**Mitochondrial proteome of mouse heart in Tfam and Mterf4 cardiac knockouts and their controls**

Ultrapure mitochondria were isolated on Percoll gradients from end-stage hearts of mice with a tissue-specific knockout of either Tfam or Mterf4, and from floxed littermate controls without Cre. TFAM packages mitochondrial DNA and is needed for its transcription and maintenance, so its loss depletes mtDNA and all mtDNA-encoded RNAs. MTERF4 partners with the rRNA methyltransferase NSUN4 to assemble the mitochondrial ribosome, so its loss blocks mitochondrial translation while mtDNA transcripts remain. Both defects prevent synthesis of the mtDNA-encoded core subunits of the respiratory chain.

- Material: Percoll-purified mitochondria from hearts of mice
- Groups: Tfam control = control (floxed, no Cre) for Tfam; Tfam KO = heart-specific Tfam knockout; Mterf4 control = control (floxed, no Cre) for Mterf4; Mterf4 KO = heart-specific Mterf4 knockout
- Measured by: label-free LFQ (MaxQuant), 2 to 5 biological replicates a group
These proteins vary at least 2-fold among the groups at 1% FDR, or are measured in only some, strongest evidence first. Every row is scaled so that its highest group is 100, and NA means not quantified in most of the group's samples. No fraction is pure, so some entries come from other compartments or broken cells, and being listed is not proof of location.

- Cox6a2: Tfam control = 79, Tfam KO = 3, Mterf4 control = 100, Mterf4 KO = 1
- Aldh1l2: Tfam control = 3, Tfam KO = 75, Mterf4 control = 1, Mterf4 KO = 100
- Mrps9: Tfam control = 28, Tfam KO = 2, Mterf4 control = 24, Mterf4 KO = 100
- Ndufs1: Tfam control = 100, Tfam KO = 13, Mterf4 control = 89, Mterf4 KO = 9
- Ndufs5: Tfam control = 44, Tfam KO = 4, Mterf4 control = 100, Mterf4 KO = 4
- Cox6b1: Tfam control = 67, Tfam KO = 7, Mterf4 control = 100, Mterf4 KO = 3
- Ndufb6: Tfam control = 97, Tfam KO = 1, Mterf4 control = 100, Mterf4 KO = NA
- Cox6c: Tfam control = 69, Tfam KO = 10, Mterf4 control = 100, Mterf4 KO = 6
- Trnt1: Tfam control = 5, Tfam KO = 68, Mterf4 control = 2, Mterf4 KO = 100
- Cyb5r1: Tfam control = 5, Tfam KO = 84, Mterf4 control = 5, Mterf4 KO = 100
- Ndufs4: Tfam control = 89, Tfam KO = 11, Mterf4 control = 100, Mterf4 KO = 7
- Ndufs6: Tfam control = 93, Tfam KO = 11, Mterf4 control = 100, Mterf4 KO = 6
- Ndufa12: Tfam control = 100, Tfam KO = 11, Mterf4 control = 95, Mterf4 KO = 8
- Ndufv1: Tfam control = 92, Tfam KO = 11, Mterf4 control = 100, Mterf4 KO = 8
- Ndufb9: Tfam control = 94, Tfam KO = 8, Mterf4 control = 100, Mterf4 KO = 5
- Mrps31: Tfam control = 30, Tfam KO = 3, Mterf4 control = 28, Mterf4 KO = 100
- Ndufa10: Tfam control = 100, Tfam KO = 13, Mterf4 control = 80, Mterf4 KO = 8
- Ndufb4: Tfam control = 80, Tfam KO = 11, Mterf4 control = 100, Mterf4 KO = 6
- Ndufa6: Tfam control = 100, Tfam KO = 13, Mterf4 control = 99, Mterf4 KO = 10
- Ndufa7: Tfam control = 75, Tfam KO = 8, Mterf4 control = 100, Mterf4 KO = 5
- Ndufv2: Tfam control = 100, Tfam KO = 14, Mterf4 control = 99, Mterf4 KO = 10
- Lrpprc: Tfam control = 73, Tfam KO = 10, Mterf4 control = 58, Mterf4 KO = 100
- Ndufb8: Tfam control = 100, Tfam KO = 11, Mterf4 control = 91, Mterf4 KO = 8
- Ptcd3: Tfam control = 18, Tfam KO = 3, Mterf4 control = 14, Mterf4 KO = 100
- Cox7c: Tfam control = 37, Tfam KO = 2, Mterf4 control = 100, Mterf4 KO = 3
- Ndufs3: Tfam control = 100, Tfam KO = 15, Mterf4 control = 88, Mterf4 KO = 11
- Ndufb7: Tfam control = 76, Tfam KO = 7, Mterf4 control = 100, Mterf4 KO = 5
- Ndufc2: Tfam control = 98, Tfam KO = 16, Mterf4 control = 100, Mterf4 KO = 11
- Slirp: Tfam control = 77, Tfam KO = 6, Mterf4 control = 85, Mterf4 KO = 100
- Cox5b: Tfam control = 74, Tfam KO = 11, Mterf4 control = 100, Mterf4 KO = 6
- Shmt2: Tfam control = 14, Tfam KO = 100, Mterf4 control = 12, Mterf4 KO = 91
- Ndufa2: Tfam control = 69, Tfam KO = 8, Mterf4 control = 100, Mterf4 KO = 6
- Stoml2: Tfam control = 12, Tfam KO = 90, Mterf4 control = 11, Mterf4 KO = 100
- Ndufa4: Tfam control = 84, Tfam KO = 17, Mterf4 control = 100, Mterf4 KO = 12
- Ndufa5: Tfam control = 95, Tfam KO = 15, Mterf4 control = 100, Mterf4 KO = 11
- Ndufs2: Tfam control = 100, Tfam KO = 16, Mterf4 control = 78, Mterf4 KO = 14
- Lonp1: Tfam control = 20, Tfam KO = 97, Mterf4 control = 18, Mterf4 KO = 100
- Ndufa13: Tfam control = 100, Tfam KO = 14, Mterf4 control = 96, Mterf4 KO = 12
- Mtco2: Tfam control = 100, Tfam KO = 16, Mterf4 control = 92, Mterf4 KO = 8
- Ndufs8: Tfam control = 94, Tfam KO = 15, Mterf4 control = 100, Mterf4 KO = 14
- Ndufa8: Tfam control = 93, Tfam KO = 16, Mterf4 control = 100, Mterf4 KO = 13
- Ndufs7: Tfam control = 100, Tfam KO = 17, Mterf4 control = 94, Mterf4 KO = 13
- Uqcrc1: Tfam control = 93, Tfam KO = 17, Mterf4 control = 100, Mterf4 KO = 22
- Afg3l1: Tfam control = 6, Tfam KO = 88, Mterf4 control = 10, Mterf4 KO = 100
- Uqcrc2: Tfam control = 100, Tfam KO = 18, Mterf4 control = 95, Mterf4 KO = 24
- Mrps23: Tfam control = 28, Tfam KO = 6, Mterf4 control = 26, Mterf4 KO = 100
- Ndufb3: Tfam control = 77, Tfam KO = NA, Mterf4 control = 100, Mterf4 KO = 6
- Ndufa9: Tfam control = 100, Tfam KO = 21, Mterf4 control = 89, Mterf4 KO = 17
- Uqcrb: Tfam control = 81, Tfam KO = 14, Mterf4 control = 100, Mterf4 KO = 19
- Cox4i1: Tfam control = 95, Tfam KO = 31, Mterf4 control = 100, Mterf4 KO = 21
- Mrps6: Tfam control = 31, Tfam KO = 9, Mterf4 control = 40, Mterf4 KO = 100
- Uqcrfs1: Tfam control = 100, Tfam KO = 18, Mterf4 control = 96, Mterf4 KO = 25
- Cox5a: Tfam control = 88, Tfam KO = 18, Mterf4 control = 100, Mterf4 KO = 12
- Pnpla8: Tfam control = 10, Tfam KO = 44, Mterf4 control = 8, Mterf4 KO = 100
- Ndufb10: Tfam control = 97, Tfam KO = 19, Mterf4 control = 100, Mterf4 KO = 18
- Mrps28: Tfam control = 31, Tfam KO = 12, Mterf4 control = 29, Mterf4 KO = 100
- Uqcrq: Tfam control = 74, Tfam KO = 12, Mterf4 control = 100, Mterf4 KO = 16
- Aldh1b1: Tfam control = 31, Tfam KO = 100, Mterf4 control = 15, Mterf4 KO = 80
- Ndufa3: Tfam control = 100, Tfam KO = NA, Mterf4 control = 52, Mterf4 KO = 10
- Mrps22: Tfam control = 25, Tfam KO = 9, Mterf4 control = 23, Mterf4 KO = 100
- Mif: Tfam control = 15, Tfam KO = 96, Mterf4 control = NA, Mterf4 KO = 100
- Coq10a: Tfam control = 83, Tfam KO = 18, Mterf4 control = 100, Mterf4 KO = 16
- Mmut: Tfam control = 94, Tfam KO = 31, Mterf4 control = 100, Mterf4 KO = 24
- Mrpl40: Tfam control = 80, Tfam KO = 11, Mterf4 control = 76, Mterf4 KO = 100
- Gja1: Tfam control = 64, Tfam KO = 11, Mterf4 control = 100, Mterf4 KO = 18
- Tefm: Tfam control = 77, Tfam KO = 15, Mterf4 control = 87, Mterf4 KO = 100
- Ndufb5: Tfam control = 100, Tfam KO = 25, Mterf4 control = 76, Mterf4 KO = 23
- Mrps30: Tfam control = 71, Tfam KO = 14, Mterf4 control = 68, Mterf4 KO = 100
- Ndufa11: Tfam control = 86, Tfam KO = 15, Mterf4 control = 100, Mterf4 KO = 13
- Mrps27: Tfam control = 40, Tfam KO = 17, Mterf4 control = 33, Mterf4 KO = 100
- Ndufb11: Tfam control = 100, Tfam KO = 32, Mterf4 control = 88, Mterf4 KO = 25
- Mtnd4: Tfam control = 99, Tfam KO = 26, Mterf4 control = 100, Mterf4 KO = 11
- Mrpl22: Tfam control = 97, Tfam KO = 17, Mterf4 control = 86, Mterf4 KO = 100
- Vcp: Tfam control = 7, Tfam KO = 23, Mterf4 control = NA, Mterf4 KO = 100
- Coq3: Tfam control = 100, Tfam KO = 35, Mterf4 control = 95, Mterf4 KO = 29
- Mtatp8: Tfam control = 59, Tfam KO = 15, Mterf4 control = 100, Mterf4 KO = NA
- Mrps25: Tfam control = 21, Tfam KO = NA, Mterf4 control = 16, Mterf4 KO = 100
- Mrps35: Tfam control = 24, Tfam KO = NA, Mterf4 control = 20, Mterf4 KO = 100
- Coq6: Tfam control = 100, Tfam KO = 35, Mterf4 control = 87, Mterf4 KO = 28
- Mrps34: Tfam control = 32, Tfam KO = 20, Mterf4 control = 29, Mterf4 KO = 100
- Kif5b: Tfam control = 100, Tfam KO = 15, Mterf4 control = 76, Mterf4 KO = 16
- Coq9: Tfam control = 92, Tfam KO = 52, Mterf4 control = 100, Mterf4 KO = 32
- Acot2: Tfam control = 38, Tfam KO = 100, Mterf4 control = 34, Mterf4 KO = 98
- Tbrg4: Tfam control = 44, Tfam KO = 18, Mterf4 control = 29, Mterf4 KO = 100
- Acot9/Acot10: Tfam control = 35, Tfam KO = 99, Mterf4 control = 27, Mterf4 KO = 100
- Mrpl44: Tfam control = 78, Tfam KO = 15, Mterf4 control = 60, Mterf4 KO = 100
- Spg7: Tfam control = 34, Tfam KO = 88, Mterf4 control = 23, Mterf4 KO = 100
- Rars2: Tfam control = 23, Tfam KO = NA, Mterf4 control = 15, Mterf4 KO = 100
- Htra2: Tfam control = 20, Tfam KO = 100, Mterf4 control = 16, Mterf4 KO = 97
- Dap3: Tfam control = 31, Tfam KO = NA, Mterf4 control = 25, Mterf4 KO = 100
- Mrpl47: Tfam control = 76, Tfam KO = 21, Mterf4 control = 65, Mterf4 KO = 100
- Ppia: Tfam control = NA, Tfam KO = 100, Mterf4 control = 21, Mterf4 KO = 82
- Mrpl24: Tfam control = 88, Tfam KO = 18, Mterf4 control = 76, Mterf4 KO = 100
- Hax1: Tfam control = 14, Tfam KO = 100, Mterf4 control = 18, Mterf4 KO = 98
- Ivd: Tfam control = 91, Tfam KO = 35, Mterf4 control = 100, Mterf4 KO = 27
- Uqcr11: Tfam control = 100, Tfam KO = 14, Mterf4 control = 85, Mterf4 KO = 23
- Htatip2: Tfam control = NA, Tfam KO = 97, Mterf4 control = 20, Mterf4 KO = 100
- Nipsnap3b: Tfam control = 9, Tfam KO = 58, Mterf4 control = NA, Mterf4 KO = 100
- Atad3a: Tfam control = 43, Tfam KO = 100, Mterf4 control = 33, Mterf4 KO = 89
- Spryd4: Tfam control = 30, Tfam KO = 100, Mterf4 control = 20, Mterf4 KO = 91
- Cox7a2: Tfam control = 44, Tfam KO = 19, Mterf4 control = 100, Mterf4 KO = 18
- Mrps26: Tfam control = 27, Tfam KO = NA, Mterf4 control = 33, Mterf4 KO = 100
- Them4: Tfam control = 26, Tfam KO = 89, Mterf4 control = 34, Mterf4 KO = 100
- Mrps5: Tfam control = 33, Tfam KO = NA, Mterf4 control = 29, Mterf4 KO = 100
- Mrpl23: Tfam control = 49, Tfam KO = 21, Mterf4 control = 60, Mterf4 KO = 100
- Vars2: Tfam control = 70, Tfam KO = 23, Mterf4 control = 55, Mterf4 KO = 100
- Comtd1: Tfam control = NA, Tfam KO = 89, Mterf4 control = 15, Mterf4 KO = 100
- Pgam5: Tfam control = 20, Tfam KO = 100, Mterf4 control = NA, Mterf4 KO = 73
- Mrps2: Tfam control = 30, Tfam KO = NA, Mterf4 control = 30, Mterf4 KO = 100
- Cyb5r3: Tfam control = 28, Tfam KO = 87, Mterf4 control = 25, Mterf4 KO = 100
- Mrps7: Tfam control = 30, Tfam KO = NA, Mterf4 control = 30, Mterf4 KO = 100
- Gsr: Tfam control = 24, Tfam KO = 85, Mterf4 control = 22, Mterf4 KO = 100
- Mrpl53: Tfam control = 80, Tfam KO = 26, Mterf4 control = 84, Mterf4 KO = 100
- Rexo2: Tfam control = 19, Tfam KO = 94, Mterf4 control = NA, Mterf4 KO = 100
- Clpb: Tfam control = 38, Tfam KO = 100, Mterf4 control = 28, Mterf4 KO = 82
- Chchd10: Tfam control = 28, Tfam KO = 100, Mterf4 control = 27, Mterf4 KO = 87
- Yars2: Tfam control = 36, Tfam KO = 95, Mterf4 control = 36, Mterf4 KO = 100
- Mrps18b: Tfam control = 17, Tfam KO = NA, Mterf4 control = 34, Mterf4 KO = 100
- Aldh6a1: Tfam control = 100, Tfam KO = 43, Mterf4 control = 85, Mterf4 KO = 35
- Coq7: Tfam control = 100, Tfam KO = 31, Mterf4 control = 85, Mterf4 KO = 36
- Ghitm: Tfam control = 25, Tfam KO = 100, Mterf4 control = 18, Mterf4 KO = 87
- Mrps11: Tfam control = 33, Tfam KO = NA, Mterf4 control = 33, Mterf4 KO = 100
- Mrpl41: Tfam control = NA, Tfam KO = 17, Mterf4 control = NA, Mterf4 KO = 100
- Mcee: Tfam control = 100, Tfam KO = 44, Mterf4 control = 83, Mterf4 KO = 31
- Aldh4a1: Tfam control = 95, Tfam KO = 41, Mterf4 control = 100, Mterf4 KO = 40
- Mrps21: Tfam control = 28, Tfam KO = NA, Mterf4 control = 36, Mterf4 KO = 100
- Tomm5: Tfam control = 25, Tfam KO = 67, Mterf4 control = 100, Mterf4 KO = 59
- Mcu: Tfam control = 22, Tfam KO = 97, Mterf4 control = 32, Mterf4 KO = 100
- Afg3l2: Tfam control = 38, Tfam KO = 100, Mterf4 control = 34, Mterf4 KO = 97
- Gstk1: Tfam control = 100, Tfam KO = 34, Mterf4 control = 88, Mterf4 KO = 35
- Gk: Tfam control = 33, Tfam KO = 100, Mterf4 control = 33, Mterf4 KO = 95
- Atp5mk: Tfam control = 56, Tfam KO = 27, Mterf4 control = 100, Mterf4 KO = 27
- Mrps33: Tfam control = 29, Tfam KO = NA, Mterf4 control = 31, Mterf4 KO = 100
- Acsf2: Tfam control = 28, Tfam KO = 80, Mterf4 control = 42, Mterf4 KO = 100
- Adck1: Tfam control = 37, Tfam KO = 100, Mterf4 control = 25, Mterf4 KO = 61
- Ech1: Tfam control = 100, Tfam KO = 43, Mterf4 control = 87, Mterf4 KO = 38
- Maob: Tfam control = 94, Tfam KO = 36, Mterf4 control = 100, Mterf4 KO = 59
- Atp5pd: Tfam control = 90, Tfam KO = 53, Mterf4 control = 100, Mterf4 KO = 44
- Mrps16: Tfam control = 26, Tfam KO = NA, Mterf4 control = 32, Mterf4 KO = 100
- Uqcr10: Tfam control = 100, Tfam KO = 37, Mterf4 control = 95, Mterf4 KO = 39
- Mrpl43: Tfam control = 76, Tfam KO = 30, Mterf4 control = 67, Mterf4 KO = 100
- Spr: Tfam control = 90, Tfam KO = 35, Mterf4 control = 100, Mterf4 KO = 33
- Hk1: Tfam control = 48, Tfam KO = 100, Mterf4 control = 36, Mterf4 KO = 96
- Mrps17: Tfam control = 37, Tfam KO = NA, Mterf4 control = 42, Mterf4 KO = 100
- Endog: Tfam control = 100, Tfam KO = 45, Mterf4 control = 84, Mterf4 KO = 37
- 2310061I04Rik: Tfam control = 46, Tfam KO = 100, Mterf4 control = 31, Mterf4 KO = 85
- Mrps15: Tfam control = 31, Tfam KO = NA, Mterf4 control = 38, Mterf4 KO = 100
- Mmaa: Tfam control = 100, Tfam KO = 48, Mterf4 control = 97, Mterf4 KO = 41
- Gcdh: Tfam control = 100, Tfam KO = 46, Mterf4 control = 91, Mterf4 KO = 35
- Acat1: Tfam control = 89, Tfam KO = 58, Mterf4 control = 100, Mterf4 KO = 47
- Mrpl10: Tfam control = 65, Tfam KO = 39, Mterf4 control = 51, Mterf4 KO = 100
- Clpx: Tfam control = 46, Tfam KO = 100, Mterf4 control = 42, Mterf4 KO = 97
- Ptges2: Tfam control = 52, Tfam KO = 100, Mterf4 control = 45, Mterf4 KO = 84
- Mybpc3: Tfam control = 98, Tfam KO = 12, Mterf4 control = 100, Mterf4 KO = 59
- Higd1a: Tfam control = 83, Tfam KO = 41, Mterf4 control = 100, Mterf4 KO = 28
- Lars2: Tfam control = 31, Tfam KO = 67, Mterf4 control = 37, Mterf4 KO = 100
- Trmu: Tfam control = 54, Tfam KO = 33, Mterf4 control = 54, Mterf4 KO = 100
- Atp5me: Tfam control = 66, Tfam KO = 41, Mterf4 control = 100, Mterf4 KO = 41
- Cox6a1: Tfam control = 100, Tfam KO = 53, Mterf4 control = 66, Mterf4 KO = 34
- Echdc3: Tfam control = 100, Tfam KO = 41, Mterf4 control = 95, Mterf4 KO = 37
- Fech: Tfam control = 98, Tfam KO = 41, Mterf4 control = 100, Mterf4 KO = 44
- Tfb1m: Tfam control = 40, Tfam KO = 69, Mterf4 control = 29, Mterf4 KO = 100
- Chchd6: Tfam control = 38, Tfam KO = 85, Mterf4 control = 43, Mterf4 KO = 100
- Bdh1: Tfam control = 30, Tfam KO = 63, Mterf4 control = 100, Mterf4 KO = 95
- Maip1: Tfam control = 55, Tfam KO = 98, Mterf4 control = 40, Mterf4 KO = 100
- Macrod1: Tfam control = 85, Tfam KO = 42, Mterf4 control = 100, Mterf4 KO = 46
- Coq5: Tfam control = 100, Tfam KO = 56, Mterf4 control = 81, Mterf4 KO = 41
- Mtif2: Tfam control = 44, Tfam KO = 37, Mterf4 control = 46, Mterf4 KO = 100
- Suclg2: Tfam control = 47, Tfam KO = 80, Mterf4 control = 57, Mterf4 KO = 100
- Bckdk: Tfam control = 97, Tfam KO = 43, Mterf4 control = 100, Mterf4 KO = 36
- Lyrm2: Tfam control = 38, Tfam KO = 100, Mterf4 control = 44, Mterf4 KO = 78
- Gfer: Tfam control = 38, Tfam KO = 100, Mterf4 control = 41, Mterf4 KO = 89
- Aars2: Tfam control = 27, Tfam KO = 100, Mterf4 control = 32, Mterf4 KO = 90
- Itsn1: Tfam control = NA, Tfam KO = 100, Mterf4 control = 17, Mterf4 KO = NA
- Dut: Tfam control = 73, Tfam KO = 41, Mterf4 control = 100, Mterf4 KO = 28
- Acad12: Tfam control = 89, Tfam KO = 47, Mterf4 control = 100, Mterf4 KO = 55
- Sod1: Tfam control = 39, Tfam KO = 100, Mterf4 control = 41, Mterf4 KO = 77
- Atpaf1: Tfam control = 48, Tfam KO = 93, Mterf4 control = 33, Mterf4 KO = 100
- Card19: Tfam control = 43, Tfam KO = 99, Mterf4 control = 45, Mterf4 KO = 100
- Nqo1: Tfam control = 28, Tfam KO = 67, Mterf4 control = 46, Mterf4 KO = 100
- Tamm41: Tfam control = 34, Tfam KO = 100, Mterf4 control = 41, Mterf4 KO = 93
- Coa3: Tfam control = 53, Tfam KO = 100, Mterf4 control = 43, Mterf4 KO = 78
- Dglucy: Tfam control = 100, Tfam KO = 46, Mterf4 control = 96, Mterf4 KO = 47
- Acsl1: Tfam control = 99, Tfam KO = 44, Mterf4 control = 100, Mterf4 KO = 42
- Myh6: Tfam control = 100, Tfam KO = 20, Mterf4 control = 93, Mterf4 KO = 41
- Acaa2: Tfam control = 97, Tfam KO = 64, Mterf4 control = 100, Mterf4 KO = 48
- Atp5mf: Tfam control = 86, Tfam KO = 45, Mterf4 control = 100, Mterf4 KO = 41
- Dars2: Tfam control = 53, Tfam KO = 66, Mterf4 control = 35, Mterf4 KO = 100
- D2hgdh: Tfam control = NA, Tfam KO = NA, Mterf4 control = 100, Mterf4 KO = 40
- Surf1: Tfam control = 51, Tfam KO = 100, Mterf4 control = 48, Mterf4 KO = 99
- Aldh2: Tfam control = 98, Tfam KO = 49, Mterf4 control = 100, Mterf4 KO = 51
- Fdxr: Tfam control = 44, Tfam KO = 100, Mterf4 control = 51, Mterf4 KO = 93
- Mccc2: Tfam control = 86, Tfam KO = 54, Mterf4 control = 100, Mterf4 KO = 46
- Mrps24: Tfam control = 39, Tfam KO = NA, Mterf4 control = 39, Mterf4 KO = 100
- Serhl: Tfam control = 43, Tfam KO = 100, Mterf4 control = 36, Mterf4 KO = 95
- Etfdh: Tfam control = 80, Tfam KO = 60, Mterf4 control = 100, Mterf4 KO = 48
- Msrb2: Tfam control = 84, Tfam KO = 48, Mterf4 control = 100, Mterf4 KO = 45
- Mrps10: Tfam control = 41, Tfam KO = NA, Mterf4 control = 36, Mterf4 KO = 100
- Gpx4: Tfam control = 53, Tfam KO = 88, Mterf4 control = 47, Mterf4 KO = 100
- Slc25a42: Tfam control = 100, Tfam KO = 63, Mterf4 control = 80, Mterf4 KO = 43
- Atp5pf: Tfam control = 73, Tfam KO = 57, Mterf4 control = 100, Mterf4 KO = 46
- Dnajc28: Tfam control = 88, Tfam KO = 39, Mterf4 control = 100, Mterf4 KO = NA
- Acot7: Tfam control = 51, Tfam KO = 85, Mterf4 control = 45, Mterf4 KO = 100
- Tmem160: Tfam control = 51, Tfam KO = 95, Mterf4 control = 41, Mterf4 KO = 100
- Gls: Tfam control = 53, Tfam KO = 100, Mterf4 control = 47, Mterf4 KO = 60
- Atp5mg: Tfam control = 89, Tfam KO = 61, Mterf4 control = 100, Mterf4 KO = 49
- Pam16: Tfam control = 58, Tfam KO = 100, Mterf4 control = 49, Mterf4 KO = 89
- Rab10: Tfam control = 61, Tfam KO = 96, Mterf4 control = 43, Mterf4 KO = 100
- Tufm: Tfam control = 96, Tfam KO = 50, Mterf4 control = 100, Mterf4 KO = 80
- Fundc2: Tfam control = 100, Tfam KO = 43, Mterf4 control = 65, Mterf4 KO = 39
- Hba: Tfam control = 100, Tfam KO = 30, Mterf4 control = 91, Mterf4 KO = 59
- Abcb7: Tfam control = 50, Tfam KO = 100, Mterf4 control = 44, Mterf4 KO = 85
- Pdk2: Tfam control = 100, Tfam KO = 48, Mterf4 control = 96, Mterf4 KO = 47
- Cbr1: Tfam control = 78, Tfam KO = 60, Mterf4 control = 100, Mterf4 KO = 39
- Yme1l1: Tfam control = 56, Tfam KO = 100, Mterf4 control = 37, Mterf4 KO = 75
- Tmem11: Tfam control = 44, Tfam KO = 89, Mterf4 control = 36, Mterf4 KO = 100
- Chchd3: Tfam control = 73, Tfam KO = 47, Mterf4 control = 100, Mterf4 KO = 54
- Nars2: Tfam control = 53, Tfam KO = 82, Mterf4 control = 48, Mterf4 KO = 100
- Mterf2: Tfam control = 90, Tfam KO = 49, Mterf4 control = 100, Mterf4 KO = 54
- Rmdn1: Tfam control = 67, Tfam KO = 100, Mterf4 control = 48, Mterf4 KO = 99
- Sdhaf2: Tfam control = 39, Tfam KO = 100, Mterf4 control = 60, Mterf4 KO = 38
- Mfn1: Tfam control = 79, Tfam KO = 41, Mterf4 control = 100, Mterf4 KO = 48
- Mpv17: Tfam control = 71, Tfam KO = 39, Mterf4 control = 100, Mterf4 KO = 42
- Sardh: Tfam control = 40, Tfam KO = 67, Mterf4 control = NA, Mterf4 KO = 100
- Timm8a1: Tfam control = NA, Tfam KO = 99, Mterf4 control = 48, Mterf4 KO = 100
- Abcb10: Tfam control = 67, Tfam KO = 100, Mterf4 control = 45, Mterf4 KO = 88
- Mtch1: Tfam control = NA, Tfam KO = 44, Mterf4 control = 100, Mterf4 KO = 44
- Mb: Tfam control = 67, Tfam KO = 38, Mterf4 control = 100, Mterf4 KO = 40
- Glrx2: Tfam control = 88, Tfam KO = 46, Mterf4 control = 100, Mterf4 KO = NA
- S2bpcox16: Tfam control = 93, Tfam KO = 51, Mterf4 control = 100, Mterf4 KO = 48
- Atp2a2: Tfam control = 68, Tfam KO = 47, Mterf4 control = 100, Mterf4 KO = 43
- Mrps14: Tfam control = 46, Tfam KO = NA, Mterf4 control = 51, Mterf4 KO = 100
- Sco2: Tfam control = 53, Tfam KO = 98, Mterf4 control = 40, Mterf4 KO = 100
- Bola1: Tfam control = 49, Tfam KO = 100, Mterf4 control = 52, Mterf4 KO = 78
- Dnajc11: Tfam control = 63, Tfam KO = 92, Mterf4 control = 49, Mterf4 KO = 100
- Bcs1l: Tfam control = 78, Tfam KO = 100, Mterf4 control = 46, Mterf4 KO = 94
- Timm10: Tfam control = 49, Tfam KO = 100, Mterf4 control = 58, Mterf4 KO = 55
- Fam136a: Tfam control = 50, Tfam KO = 100, Mterf4 control = 61, Mterf4 KO = 98
- Timm9: Tfam control = 50, Tfam KO = 100, Mterf4 control = 67, Mterf4 KO = 93
- Hdhd5: Tfam control = 63, Tfam KO = 100, Mterf4 control = 50, Mterf4 KO = 77

Complex I subunits such as Ndufs1 and Ndufv1, along with cytochrome c oxidase subunits, fall sharply in both knockouts, as expected when mtDNA-encoded core subunits cannot be made. Mitoribosomal proteins such as Mrps9 and Ptcd3 go in opposite directions: they are low in Tfam knockouts, which lack mitochondrial rRNA, but highest in Mterf4 knockouts, where ribosome subunits fail to join and accumulate. Enzymes of the mitochondrial one-carbon pathway, Aldh1l2 and Shmt2, rise in both knockouts.